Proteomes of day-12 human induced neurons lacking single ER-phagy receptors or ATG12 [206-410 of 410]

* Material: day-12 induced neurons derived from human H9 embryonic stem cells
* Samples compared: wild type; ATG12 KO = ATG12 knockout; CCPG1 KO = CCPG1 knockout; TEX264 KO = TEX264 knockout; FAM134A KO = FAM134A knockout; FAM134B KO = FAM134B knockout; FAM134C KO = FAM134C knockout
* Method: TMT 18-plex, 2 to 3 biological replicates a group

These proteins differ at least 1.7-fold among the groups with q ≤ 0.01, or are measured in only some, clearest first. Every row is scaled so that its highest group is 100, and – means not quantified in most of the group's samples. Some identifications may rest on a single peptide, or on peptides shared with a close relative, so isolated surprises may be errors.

gene_name,wild type,ATG12 KO,CCPG1 KO,TEX264 KO,FAM134A KO,FAM134B KO,FAM134C KO
CAPN1,85,100,54,55,61,48,77
LPCAT3,91,100,60,50,60,51,58
NRP1,100,54,99,72,72,82,57
ELP6,63,100,32,51,42,77,56
ARL2BP,100,90,52,49,63,64,66
PTDSS2,100,93,65,56,66,57,60
TTBK2,44,90,94,100,82,82,72
SCARF2,89,56,100,81,82,94,72
SPRY4,59,88,68,69,69,57,100
HSPBP1,100,81,57,52,62,64,60
GATA2,87,57,91,54,83,100,71
SLC35E2B,56,100,53,53,51,49,60
WWC3,46,46,100,84,67,86,47
CCNY,100,71,60,50,52,65,58
CPLX2,100,54,48,44,62,92,78
CDCA7L,90,58,100,78,71,97,64
RWDD1,100,91,47,54,64,63,49
ALYREF,45,61,98,100,83,83,84
CTSL,61,54,57,65,65,64,100
CLU,61,53,65,100,57,57,45
ANKH,80,100,60,54,64,56,76
GINS1,100,57,88,80,84,98,64
SPC24,83,57,86,79,82,100,56
ZNF185,76,49,79,100,87,93,73
LYSMD1,100,100,55,55,57,54,64
SNX7,100,87,52,52,57,61,54
ABCC9,47,57,100,78,69,90,73
GRHPR,44,79,90,100,88,89,82
SET,53,56,85,100,91,85,81
NEFL,75,100,61,72,68,54,76
MCM5,78,56,94,90,83,100,66
TRIP13,100,62,50,44,57,60,55
LOXL2,55,100,68,94,64,66,74
COL9A1,69,56,100,73,73,82,80
PFDN2,42,56,85,100,74,83,66
TMEM33,100,97,64,49,61,56,58
S100A11,61,78,48,65,69,87,100
GOSR1,83,100,65,53,52,52,50
CASP3,43,100,53,81,64,75,77
TM9SF2,50,100,41,39,41,60,50
SPC25,82,49,79,70,76,100,58
EZR,55,57,75,78,88,100,73
PPM1L,48,78,95,100,77,78,73
NPTXR,81,100,64,67,64,53,73
SLIRP,56,70,100,98,79,82,77
REV3L,100,83,43,54,67,66,71
PRMT2,96,100,57,65,66,58,79
SHD,85,55,80,70,79,100,68
MED6,48,59,97,100,79,90,84
KIF26A,64,84,66,75,70,54,100
TMSB10,100,67,45,56,66,97,97
NUCB1,81,51,100,68,83,80,86
CWC15,60,56,100,95,77,80,74
REM2,57,100,76,100,98,72,94
ALDH1A1,48,100,62,86,57,61,77
PPP1R17,69,100,48,68,66,95,91
SPARC,48,97,69,84,74,100,97
KNTC1,100,70,68,59,68,74,56
VMA22,56,97,49,100,57,70,86
SEMA7A,59,100,66,57,75,67,93
SOD1,48,98,38,77,51,100,92
POLR2M,87,59,57,61,65,100,95
MT-ND5,100,89,58,51,56,48,71
MAGED4,57,66,71,100,80,74,85
PCNA,78,56,75,72,66,100,54
TBCA,52,62,77,100,85,98,77
RHOC,57,100,41,51,56,86,66
DHRS7,64,100,58,61,59,63,67
CLSPN,82,54,85,94,74,100,60
BASP1,100,56,61,39,49,89,74
FAM3C,61,100,53,60,57,62,61
COL6A3,39,96,61,100,53,41,71
TWNK,56,100,37,55,57,70,68
RANBP6,100,99,54,58,70,65,86
GINS3,85,55,90,87,75,100,64
KIF20A,90,59,99,89,76,100,58
CENPN,100,54,87,66,67,73,55
NDUFA10,51,67,100,85,81,81,70
NENF,100,63,74,49,71,84,82
CDIPT,79,100,66,67,63,57,79
H1-0,49,76,54,83,73,84,100
UBE2T,77,59,100,86,79,99,54
GLCCI1,51,100,40,59,62,92,78
PALD1,100,77,60,50,57,56,49
PLGRKT,100,79,66,52,62,55,60
COX6B1,100,82,58,53,62,85,97
RPSA,100,79,56,59,60,60,63
TMEM120B,51,100,40,48,47,66,57
SMAP,56,53,84,100,82,91,74
ZNF48,55,69,94,100,97,91,88
SF3B5,100,57,69,51,76,76,70
SEC61A1,100,84,66,54,64,56,61
POMT2,100,84,68,55,65,52,62
DOCK4,56,83,90,91,98,82,100
ASS1,56,86,89,100,98,80,99
ELOA,56,56,93,100,83,89,77
NCAPH,80,57,91,74,69,100,57
ACBD7,85,50,49,53,67,100,81
ZWINT,70,56,100,79,69,88,62
MIF4GD,97,100,56,64,70,68,78
NUP35,61,56,91,100,81,91,84
KLHL26,100,82,55,55,60,62,59
PSMA7,55,63,100,98,91,94,80
DNAJC5,100,98,58,52,64,57,62
SLC25A21,100,79,61,53,60,58,60
ID4,57,81,58,100,73,65,73
F2R,100,81,56,64,60,53,48
AHCYL2,69,100,42,60,54,72,69
TM9SF3,92,100,54,54,54,59,60
PHYKPL,47,47,100,64,78,81,84
DYNLRB1,78,63,61,53,70,86,100
BRIX1,56,61,100,78,84,81,69
KIF23,80,55,91,71,83,100,69
TET2,53,67,61,81,64,67,100
NRGN,57,42,100,82,67,85,52
XPOT,100,88,58,57,70,70,77
CILP2,75,68,100,99,73,87,57
TMEM30A,80,100,57,63,59,57,71
TNPO3,98,100,57,62,63,74,70
BTBD10,63,100,56,74,53,73,87
CD200,57,100,48,60,52,62,66
HACD3,79,100,74,66,66,56,75
CDKL5,100,73,58,63,57,53,91
CDC7,78,56,100,82,80,92,58
CAT,51,100,63,92,55,54,78
RDH14,100,86,68,58,69,65,69
RINT1,100,99,60,55,66,62,72
MTHFSD,48,68,74,89,73,100,69
MOCS2,100,47,55,51,64,68,81
C1orf52,68,47,100,73,91,79,81
CRLF3,64,100,44,67,62,85,68
SCAF11,70,55,100,77,67,75,61
PPP2R2D,53,62,89,100,93,86,76
ENSA,85,56,77,74,77,97,100
ARHGAP42,100,74,68,57,74,82,75
LAMTOR3,100,94,56,60,56,53,64
CALM1,100,55,89,60,87,84,59
LPCAT1,69,100,55,64,57,67,71
NCOA7,57,100,62,74,70,74,71
STX4,51,72,100,83,80,80,78
EIF3K,70,100,48,67,62,81,73
APTX,72,100,57,82,63,73,78
GLA,52,74,96,87,86,100,77
GLG1,56,100,48,48,49,73,53
SORD,53,78,80,93,89,100,84
HSD17B10,58,100,51,47,55,67,61
WBP2,57,67,89,94,100,95,94
RABGGTA,78,100,53,64,67,80,77
DBT,57,85,100,95,100,93,84
TRIP6,79,57,89,100,76,82,69
TMEM132C,98,57,100,96,84,99,70
UBA3,73,100,51,69,63,79,74
PEPD,54,72,69,100,80,72,76
PHF2,55,61,100,87,75,80,74
CTSC,52,59,74,77,80,100,74
TOMM5,100,87,69,54,64,58,65
TUBGCP5,100,76,66,56,73,69,73
HIKESHI,100,87,54,66,73,70,80
ANO8,76,100,71,70,68,56,79
AP1G1,86,100,55,65,65,74,74
GTF2A2,62,77,50,71,69,100,86
SALL2,57,62,88,100,86,87,78
EIF5A,49,80,67,83,72,100,75
POLR1D,65,96,53,77,74,94,100
SMARCA5,67,59,100,71,62,69,56
JPT2,91,54,93,91,100,90,99
TMEM9,88,100,70,68,67,58,63
EPHB3,70,100,51,59,54,70,68
TMSB15A,69,73,53,80,63,100,93
ALG5,56,100,51,63,56,68,72
SNRPD1,83,70,100,76,88,73,57
SUFU,52,69,92,100,79,99,68
BHMT,57,100,58,80,58,76,81
MRPL22,100,89,74,57,77,78,80
CARHSP1,57,67,83,100,89,83,74
MRPL49,56,70,100,83,78,79,67
MTPN,96,56,74,56,83,81,100
UBL5,90,89,54,74,70,100,89
DDAH2,61,100,50,68,65,77,90
SLF2,83,62,100,68,74,81,57
SLC41A3,57,100,50,58,56,65,58
POLR3D,100,69,54,59,69,66,73
PGM3,81,100,57,78,80,96,94
EFNA5,100,87,79,54,78,68,72
CASZ1,55,71,100,69,78,87,82
TCEAL4,75,98,55,83,72,95,100
KIAA2013,66,100,54,71,60,72,61
CLASRP,100,70,55,55,61,60,64
H0YIV9,96,58,92,54,83,100,88
SLC25A33,100,74,79,62,65,52,81
GMPR,69,100,53,67,70,91,86
TMEM9B,62,100,60,57,58,58,64
ITM2B,100,92,62,56,62,71,69
RBFOX2,84,66,100,79,58,63,57
CLN6,72,68,100,67,83,74,58
H1-2,57,69,77,81,97,100,74
TCEAL7,82,96,58,86,85,71,100
MYL6,78,66,69,57,73,94,100
NONO,60,56,100,81,66,73,59
SRSF12,58,60,100,83,69,65,55
WIPI2,74,100,56,69,67,80,84
LSM5,97,62,88,56,77,100,94
C12orf57,57,100,66,78,70,84,79
RPS6,57,100,59,85,72,90,74
APOBEC2,74,66,57,71,87,100,83